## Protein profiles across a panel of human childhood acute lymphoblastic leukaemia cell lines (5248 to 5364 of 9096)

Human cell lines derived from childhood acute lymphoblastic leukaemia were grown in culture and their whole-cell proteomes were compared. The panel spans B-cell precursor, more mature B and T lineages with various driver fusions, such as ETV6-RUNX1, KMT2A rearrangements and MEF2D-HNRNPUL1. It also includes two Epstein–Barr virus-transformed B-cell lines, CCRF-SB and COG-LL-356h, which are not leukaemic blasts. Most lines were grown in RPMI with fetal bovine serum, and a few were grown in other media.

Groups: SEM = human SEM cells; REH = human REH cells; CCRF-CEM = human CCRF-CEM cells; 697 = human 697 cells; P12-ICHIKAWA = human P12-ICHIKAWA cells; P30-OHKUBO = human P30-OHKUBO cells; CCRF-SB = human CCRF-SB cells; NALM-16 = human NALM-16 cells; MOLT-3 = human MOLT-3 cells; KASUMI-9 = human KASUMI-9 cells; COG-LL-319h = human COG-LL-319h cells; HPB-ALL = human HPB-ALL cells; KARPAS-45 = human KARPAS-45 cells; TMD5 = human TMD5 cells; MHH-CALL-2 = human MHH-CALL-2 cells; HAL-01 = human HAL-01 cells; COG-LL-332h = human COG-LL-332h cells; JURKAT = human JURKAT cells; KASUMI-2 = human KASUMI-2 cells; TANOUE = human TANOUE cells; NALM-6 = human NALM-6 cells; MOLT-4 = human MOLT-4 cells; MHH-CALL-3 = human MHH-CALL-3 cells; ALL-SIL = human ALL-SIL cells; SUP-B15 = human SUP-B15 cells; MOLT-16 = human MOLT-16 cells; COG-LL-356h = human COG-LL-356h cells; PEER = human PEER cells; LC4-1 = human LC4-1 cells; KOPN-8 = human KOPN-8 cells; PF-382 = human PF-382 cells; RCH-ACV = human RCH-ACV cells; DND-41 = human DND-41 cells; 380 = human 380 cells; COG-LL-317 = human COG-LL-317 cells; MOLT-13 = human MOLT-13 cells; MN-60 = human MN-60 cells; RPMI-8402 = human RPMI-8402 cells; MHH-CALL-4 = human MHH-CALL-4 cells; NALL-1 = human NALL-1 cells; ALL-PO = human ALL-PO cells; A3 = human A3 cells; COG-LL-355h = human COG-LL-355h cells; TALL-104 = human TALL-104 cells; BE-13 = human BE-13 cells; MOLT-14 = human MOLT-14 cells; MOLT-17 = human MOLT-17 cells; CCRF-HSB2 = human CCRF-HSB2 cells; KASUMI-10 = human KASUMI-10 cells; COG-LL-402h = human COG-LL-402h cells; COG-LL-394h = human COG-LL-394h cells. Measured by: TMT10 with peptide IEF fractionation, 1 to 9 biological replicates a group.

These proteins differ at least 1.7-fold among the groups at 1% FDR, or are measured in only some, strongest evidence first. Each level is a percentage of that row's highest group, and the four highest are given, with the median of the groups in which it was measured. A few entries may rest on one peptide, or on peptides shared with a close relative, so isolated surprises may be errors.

| gene | protein | levels |
| --- | --- | --- |
| EXOSC9 | Exosome complex component RRP45 | KARPAS-45 (100), MOLT-14 (94), A3 (93), PF-382 (90), median of 51 (69) |
| ALDH6A1 | Methylmalonate-semialdehyde/malonate-semialdehyde dehydrogenase [acylating], mitochondrial | NALM-16 (100), TMD5 (89), MHH-CALL-4 (84), LC4-1 (83), median of 51 (45) |
| LRPAP1 | Alpha-2-macroglobulin receptor-associated protein | A3 (100), JURKAT (93), RPMI-8402 (93), CCRF-SB (90), median of 51 (56) |
| PEX12 | peroxisomal biogenesis factor 12 | MOLT-4 (100), PEER (99), DND-41 (93), HPB-ALL (89), median of 51 (65) |
| PASK | PAS domain-containing serine/threonine-protein kinase | KARPAS-45 (100), CCRF-SB (88), COG-LL-319h (87), COG-LL-356h (87), median of 51 (71) |
| PPIC | Peptidyl-prolyl cis-trans isomerase C | SEM (100), MHH-CALL-2 (80), COG-LL-355h (55), NALM-16 (51), median of 49 (14) |
| RPS6KC1 | Ribosomal protein S6 kinase delta-1 | TALL-104 (100), CCRF-SB (77), NALM-6 (63), A3 (61), median of 51 (47) |
| Mgu | Uroporphyrinogen-III synthase | KARPAS-45 (100), KASUMI-10 (72), COG-LL-394h (70), COG-LL-356h (59), median of 51 (49) |
| PAH | phenylalanine hydroxylase | COG-LL-394h (100), SUP-B15 (85), ALL-PO (78), MHH-CALL-4 (59), median of 17 (30) |
| NXT2 | NTF2-related export protein 2 | KASUMI-10 (100), CCRF-HSB2 (63), RPMI-8402 (53), P12-ICHIKAWA (53), median of 51 (40) |
| GLTP | Glycolipid transfer protein | TALL-104 (100), COG-LL-355h (89), CCRF-HSB2 (75), CCRF-SB (71), median of 51 (59) |
| FASTK | Fas-activated serine/threonine kinase | PEER (100), CCRF-SB (95), COG-LL-356h (90), 697 (86), median of 50 (62) |
| ZNF329 | Zinc finger protein 329 | HPB-ALL (100), P12-ICHIKAWA (91), BE-13 (75), KARPAS-45 (73), median of 51 (50) |
| FBXL17 | F-box and leucine rich repeat protein 17 | COG-LL-402h (100), MN-60 (82), COG-LL-319h (79), MHH-CALL-3 (76), median of 51 (55) |
| SGTB | Small glutamine-rich tetratricopeptide repeat-containing protein beta | 697 (100), NALM-6 (96), MN-60 (93), A3 (91), median of 51 (70) |
| SHROOM1 | Protein Shroom1 | LC4-1 (100), TANOUE (77), NALM-16 (71), MHH-CALL-2 (58), median of 50 (19) |
| CRLF2 | cytokine receptor like factor 2 | MHH-CALL-4 (100), P12-ICHIKAWA (11), DND-41 (11), LC4-1 (9), median of 9 (8) |
| APC2 | Adenomatous polyposis coli protein 2 | NALM-6 (100), KASUMI-2 (34), MHH-CALL-3 (23), MOLT-4 (21), median of 41 (11) |
| PTDSS2 | Phosphatidylserine synthase 2 | 697 (100), BE-13 (82), ALL-PO (79), ALL-SIL (76), median of 51 (59) |
| ANKRD33B | Ankyrin repeat domain-containing protein 33B | KOPN-8 (100), COG-LL-402h (54), PEER (48), COG-LL-356h (47), median of 33 (22) |
| GLOD4 | Glyoxalase domain-containing protein 4 | COG-LL-355h (100), COG-LL-394h (85), MOLT-14 (82), P12-ICHIKAWA (81), median of 51 (60) |
| DYNLT1 | Dynein light chain Tctex-type 1 | MN-60 (100), 380 (91), TMD5 (90), NALL-1 (89), median of 51 (55) |
| SMG6 | Telomerase-binding protein EST1A | CCRF-HSB2 (100), RPMI-8402 (84), PEER (82), MOLT-3 (79), median of 51 (67) |
| ALDH9A1 | 4-trimethylaminobutyraldehyde dehydrogenase | 697 (100), COG-LL-402h (97), TALL-104 (87), KASUMI-10 (83), median of 51 (58) |
| BATF3 | Basic leucine zipper transcriptional factor ATF-like 3 | A3 (100), MOLT-16 (84), TALL-104 (76), CCRF-SB (75), median of 51 (41) |
| BAZ2A | bromodomain adjacent to zinc finger domain 2A | TANOUE (100), COG-LL-356h (88), MN-60 (88), P12-ICHIKAWA (87), median of 51 (70) |
| VPS33A | Vacuolar protein sorting-associated protein 33A | TALL-104 (100), KASUMI-10 (71), COG-LL-402h (68), MN-60 (68), median of 51 (55) |
| YAF2 | YY1-associated factor 2 | KARPAS-45 (100), DND-41 (93), CCRF-CEM (87), COG-LL-317 (86), median of 51 (65) |
| SLX4IP | Protein SLX4IP | KARPAS-45 (100), COG-LL-317 (88), MHH-CALL-2 (87), CCRF-CEM (82), median of 51 (68) |
| TRMT6 | tRNA (adenine(58)-N(1))-methyltransferase non-catalytic subunit TRM6 | MN-60 (100), JURKAT (100), MOLT-4 (99), KARPAS-45 (99), median of 51 (71) |
| PPP2R3B | Serine/threonine-protein phosphatase 2A regulatory subunit B'' subunit beta | 380 (100), HPB-ALL (99), TANOUE (94), MHH-CALL-4 (88), median of 51 (60) |
| SPRYD3 | SPRY domain-containing protein 3 | NALL-1 (100), COG-LL-394h (98), COG-LL-355h (93), KASUMI-10 (93), median of 51 (64) |
| H3-7 | Histone H3-7 | COG-LL-355h (100), 380 (95), COG-LL-394h (91), TMD5 (84), median of 51 (59) |
| ZNF770 | Zinc finger protein 770 | ALL-PO (100), REH (100), MHH-CALL-2 (100), KASUMI-2 (88), median of 51 (75) |
| KEAP1 | Kelch-like ECH-associated protein 1 | ALL-PO (100), NALM-6 (79), REH (76), 380 (75), median of 51 (60) |
| ELAC1 | Zinc phosphodiesterase ELAC protein 1 | MHH-CALL-2 (100), NALM-16 (93), MN-60 (77), TALL-104 (72), median of 51 (53) |
| NPTN | Neuroplastin | TALL-104 (100), COG-LL-355h (82), MHH-CALL-2 (75), KASUMI-10 (72), median of 51 (50) |
| POLH | DNA polymerase eta | NALL-1 (100), KOPN-8 (94), 380 (84), SUP-B15 (83), median of 51 (55) |
| NET1 | Neuroepithelial cell-transforming gene 1 protein | HPB-ALL (100), REH (93), HAL-01 (93), CCRF-CEM (92), median of 51 (64) |
| MPC2 | mitochondrial pyruvate carrier 2 | LC4-1 (100), TMD5 (81), ALL-SIL (80), KASUMI-9 (76), median of 51 (56) |
| DNAJC18 | DnaJ homolog subfamily C member 18 | TALL-104 (100), A3 (60), JURKAT (54), KARPAS-45 (51), median of 51 (34) |
| AKAP1 | A-kinase anchor protein 1, mitochondrial | SEM (100), MN-60 (84), P30-OHKUBO (83), MOLT-4 (83), median of 51 (62) |
| PCDHGC3 | Protocadherin gamma-C3 | SEM (100), ALL-PO (99), KASUMI-10 (96), 697 (86), median of 51 (40) |
| NEU3 | Sialidase-3 | LC4-1 (100), NALL-1 (86), MN-60 (83), KARPAS-45 (82), median of 51 (60) |
| COQ7 | coenzyme Q7, hydroxylase | TMD5 (100), KASUMI-10 (99), COG-LL-402h (90), COG-LL-355h (89), median of 51 (62) |
| ADIPOR1 | adiponectin receptor 1 | REH (100), 697 (98), NALM-6 (89), COG-LL-317 (71), median of 51 (42) |
| CKAP2L | Cytoskeleton-associated protein 2-like | SUP-B15 (100), MHH-CALL-3 (94), HAL-01 (87), HPB-ALL (81), median of 51 (53) |
| GYPC | Glycophorin-C | TMD5 (100), COG-LL-394h (68), NALL-1 (64), COG-LL-317 (55), median of 51 (35) |
| STK11IP | Serine/threonine-protein kinase 11-interacting protein | COG-LL-355h (100), MHH-CALL-4 (85), KASUMI-10 (79), KASUMI-2 (79), median of 51 (62) |
| PLTP | Phospholipid transfer protein | ALL-PO (100), KASUMI-10 (77), TMD5 (61), RCH-ACV (56), median of 51 (26) |
| JTB | Protein JTB | TALL-104 (100), COG-LL-317 (84), A3 (83), KARPAS-45 (79), median of 51 (51) |
| CYC1 | Cytochrome c1, heme protein, mitochondrial | TANOUE (100), SUP-B15 (72), MN-60 (71), 697 (70), median of 51 (52) |
| AIP | AH receptor-interacting protein | MOLT-13 (100), MOLT-3 (97), TALL-104 (90), CCRF-CEM (89), median of 51 (73) |
| GYS1 | Glycogen [starch] synthase, muscle | TALL-104 (100), ALL-PO (87), SUP-B15 (76), A3 (76), median of 51 (59) |
| AHCY | Adenosylhomocysteinase | TANOUE (100), MOLT-4 (98), MN-60 (88), 697 (83), median of 51 (69) |
| KANK4 | KN motif and ankyrin repeat domain-containing protein 4 | HPB-ALL (100), A3 (35), RPMI-8402 (20), TMD5 (16), median of 18 (12) |
| ZSCAN5A | zinc finger and SCAN domain containing 5A | COG-LL-317 (100), HPB-ALL (95), SEM (92), NALM-6 (92), median of 51 (63) |
| ESCO1 | N-acetyltransferase ESCO1 | NALM-16 (100), MHH-CALL-2 (95), BE-13 (92), RPMI-8402 (92), median of 51 (65) |
| PRPF3 | U4/U6 small nuclear ribonucleoprotein Prp3 | TANOUE (100), MN-60 (94), REH (84), MOLT-13 (81), median of 51 (70) |
| ATXN2L | Ataxin-2-like protein | HPB-ALL (100), JURKAT (81), MOLT-3 (74), NALL-1 (74), median of 51 (53) |
| DIP2A | Disco-interacting protein 2 homolog A | CCRF-HSB2 (100), TALL-104 (96), RPMI-8402 (87), ALL-SIL (81), median of 51 (59) |
| APOL6 | Apolipoprotein L6 | TALL-104 (100), MOLT-16 (71), MOLT-17 (62), COG-LL-317 (50), median of 51 (32) |
| FGFR1 | Fibroblast growth factor receptor 1 | MOLT-3 (100), REH (100), CCRF-HSB2 (99), MOLT-13 (97), median of 51 (41) |
| CACNB3 | Voltage-dependent L-type calcium channel subunit beta-3 | CCRF-HSB2 (100), RPMI-8402 (89), MOLT-14 (76), COG-LL-317 (73), median of 51 (53) |
| TMUB2 | Transmembrane and ubiquitin-like domain-containing protein 2 | DND-41 (100), HPB-ALL (96), PEER (88), COG-LL-394h (87), median of 51 (53) |
| GOT2 | Aspartate aminotransferase, mitochondrial | HPB-ALL (100), MN-60 (91), KARPAS-45 (76), TANOUE (73), median of 51 (59) |
| UBE2D1 | Ubiquitin-conjugating enzyme E2 D1 | KASUMI-9 (100), SEM (93), DND-41 (92), PEER (91), median of 51 (73) |
| VPS25 | Vacuolar protein-sorting-associated protein 25 | TALL-104 (100), COG-LL-394h (87), JURKAT (82), HPB-ALL (81), median of 51 (68) |
| MRPL33 | Large ribosomal subunit protein bL33m | MN-60 (100), MHH-CALL-4 (96), ALL-PO (87), COG-LL-356h (87), median of 51 (66) |
| TALDO1 | Transaldolase | KASUMI-10 (100), COG-LL-394h (97), BE-13 (85), CCRF-HSB2 (79), median of 51 (63) |
| GTF2H2 | General transcription factor IIH subunit 2 | MHH-CALL-2 (100), KASUMI-10 (98), MN-60 (85), MHH-CALL-4 (79), median of 51 (59) |
| MYL11 | Myosin regulatory light chain 11 | HPB-ALL (100), TMD5 (13), COG-LL-319h (10), RPMI-8402 (9), median of 12 (9) |
| AGFG1 | Arf-GAP domain and FG repeat-containing protein 1 | COG-LL-356h (100), COG-LL-355h (93), CCRF-SB (92), TALL-104 (85), median of 51 (68) |
| STYX | Serine/threonine/tyrosine-interacting protein | DND-41 (100), NALM-16 (98), CCRF-CEM (81), REH (81), median of 51 (67) |
| PIM1 | Serine/threonine-protein kinase pim-1 | CCRF-HSB2 (100), DND-41 (98), ALL-SIL (80), COG-LL-355h (30), median of 36 (12) |
| DERL1 | Derlin-1 | TALL-104 (100), A3 (60), COG-LL-356h (55), COG-LL-355h (54), median of 51 (34) |
| WEE1 | Wee1-like protein kinase | COG-LL-394h (100), 380 (98), ALL-SIL (90), HPB-ALL (87), median of 51 (62) |
| LNPK | Endoplasmic reticulum junction formation protein lunapark | COG-LL-394h (100), DND-41 (95), BE-13 (89), PEER (83), median of 51 (56) |
| RITA1 | RBPJ-interacting and tubulin-associated protein 1 | TANOUE (100), ALL-PO (88), COG-LL-394h (78), MN-60 (74), median of 42 (50) |
| SLC19A1 | Reduced folate transporter | REH (100), 697 (81), NALM-16 (81), ALL-PO (80), median of 51 (54) |
| CCRL2 | C-C chemokine receptor-like 2 | COG-LL-394h (100), MOLT-16 (90), COG-LL-317 (83), P12-ICHIKAWA (74), median of 26 (36) |
| EPRS1 | Bifunctional glutamate/proline--tRNA ligase | SUP-B15 (100), MN-60 (97), ALL-PO (94), 697 (91), median of 51 (69) |
| HEATR5A | HEAT repeat containing 5A | BE-13 (100), MN-60 (97), 380 (92), CCRF-SB (91), median of 51 (64) |
| ZCCHC7 | Zinc finger CCHC domain-containing protein 7 | SEM (100), 697 (98), NALL-1 (96), HAL-01 (94), median of 51 (73) |
| DGKZ | Diacylglycerol kinase zeta | KARPAS-45 (100), REH (70), RPMI-8402 (63), BE-13 (59), median of 38 (42) |
| CDKAL1 | Threonylcarbamoyladenosine tRNA methylthiotransferase | BE-13 (100), A3 (94), PEER (94), JURKAT (91), median of 51 (71) |
| LBR | Delta(14)-sterol reductase LBR | HPB-ALL (100), P12-ICHIKAWA (91), COG-LL-319h (85), MHH-CALL-3 (82), median of 51 (69) |
| ATP1B3 | Sodium/potassium-transporting ATPase subunit beta-3 | TANOUE (100), NALL-1 (95), SEM (89), MHH-CALL-2 (86), median of 51 (66) |
| PTBP3 | Polypyrimidine tract-binding protein 3 | MHH-CALL-3 (100), KASUMI-2 (57), COG-LL-319h (46), NALM-6 (31), median of 35 (18) |
| RAI1 | Retinoic acid-induced protein 1 | COG-LL-319h (100), CCRF-HSB2 (99), 697 (86), CCRF-CEM (82), median of 51 (63) |
| PDCD2 | Programmed cell death protein 2 | MOLT-4 (100), JURKAT (69), A3 (65), HPB-ALL (62), median of 51 (41) |
| NRBP1 | Nuclear receptor-binding protein | COG-LL-394h (100), NALL-1 (93), KASUMI-2 (93), COG-LL-355h (91), median of 51 (62) |
| PSMC3IP | Homologous-pairing protein 2 homolog | MOLT-14 (100), MOLT-3 (95), ALL-PO (90), JURKAT (90), median of 51 (68) |
| KIRREL2 | Kin of IRRE-like protein 2 | CCRF-HSB2 (100), A3 (81), CCRF-CEM (77), P30-OHKUBO (74), median of 39 (27) |
| NTHL1 | Endonuclease III-like protein 1 | PEER (100), JURKAT (86), ALL-PO (84), NALL-1 (74), median of 51 (44) |
| TYW3 | tRNA wybutosine-synthesizing protein 3 homolog | NALM-6 (100), JURKAT (90), REH (89), BE-13 (86), median of 51 (67) |
| EXOSC10 | Exosome complex component 10 | KARPAS-45 (100), 697 (99), MOLT-3 (96), A3 (96), median of 51 (78) |
| TCEAL9 | Transcription elongation factor A protein-like 9 | PF-382 (100), CCRF-CEM (85), P12-ICHIKAWA (73), KASUMI-2 (51), median of 22 (13) |
| MYO19 | Unconventional myosin-XIX | ALL-PO (100), NALL-1 (90), COG-LL-356h (87), 697 (87), median of 51 (67) |
| TFR2 | Transferrin receptor protein 2 | PEER (100), BE-13 (82), MHH-CALL-4 (19), KOPN-8 (15), median of 20 (12) |
| ZNF511 | Zinc finger protein 511 | A3 (100), MOLT-14 (98), PEER (96), MOLT-13 (90), median of 51 (64) |
| STON2 | Stonin-2 | BE-13 (100), PEER (59), MOLT-3 (52), A3 (51), median of 42 (21) |
| RMND5A | E3 ubiquitin-protein transferase RMND5A | ALL-PO (100), P30-OHKUBO (88), KASUMI-9 (86), NALL-1 (85), median of 51 (67) |
| ANKRD49 | Ankyrin repeat domain-containing protein 49 | MOLT-3 (100), HPB-ALL (95), 380 (87), DND-41 (84), median of 51 (73) |
| FASTKD3 | FAST kinase domain-containing protein 3, mitochondrial | 697 (100), A3 (97), TANOUE (95), NALM-6 (92), median of 51 (69) |
| HMBOX1 | Homeobox-containing protein 1 | ALL-SIL (100), P12-ICHIKAWA (89), RCH-ACV (83), ALL-PO (76), median of 51 (52) |
| PRKDC | DNA-dependent protein kinase catalytic subunit | ALL-PO (100), ALL-SIL (96), RCH-ACV (87), TMD5 (86), median of 51 (73) |
| PBX2 | Pre-B-cell leukemia transcription factor 2 | ALL-PO (100), SEM (97), ALL-SIL (91), KARPAS-45 (88), median of 51 (65) |
| LRRC15 | Leucine-rich repeat-containing protein 15 | COG-LL-402h (100), KASUMI-2 (89), MHH-CALL-3 (74), RCH-ACV (50), median of 49 (13) |
| ZNF93 | Zinc finger protein 93 | DND-41 (100), MOLT-14 (99), MOLT-13 (90), SUP-B15 (87), median of 50 (61) |
| HADH | Hydroxyacyl-coenzyme A dehydrogenase, mitochondrial | KARPAS-45 (100), COG-LL-394h (98), KASUMI-10 (83), ALL-PO (82), median of 51 (61) |
| GMDS | GDP-mannose 4,6 dehydratase | P12-ICHIKAWA (100), BE-13 (100), ALL-SIL (98), ALL-PO (91), median of 51 (68) |
| PRR12 | Proline-rich protein 12 | P12-ICHIKAWA (100), COG-LL-394h (98), COG-LL-319h (96), COG-LL-402h (92), median of 51 (81) |
| RAB26 | Ras-related protein Rab-26 | SUP-B15 (100), RCH-ACV (82), SEM (78), COG-LL-355h (75), median of 44 (36) |
| ACO2 | Aconitate hydratase, mitochondrial | COG-LL-355h (100), MN-60 (100), COG-LL-394h (99), TALL-104 (96), median of 51 (64) |
| TRAF2 | TNF receptor-associated factor 2 | COG-LL-394h (100), ALL-SIL (92), MHH-CALL-3 (75), CCRF-HSB2 (74), median of 51 (63) |
| LETMD1 | LETM1 domain-containing protein 1 | ALL-PO (100), CCRF-SB (57), COG-LL-394h (57), PEER (57), median of 51 (38) |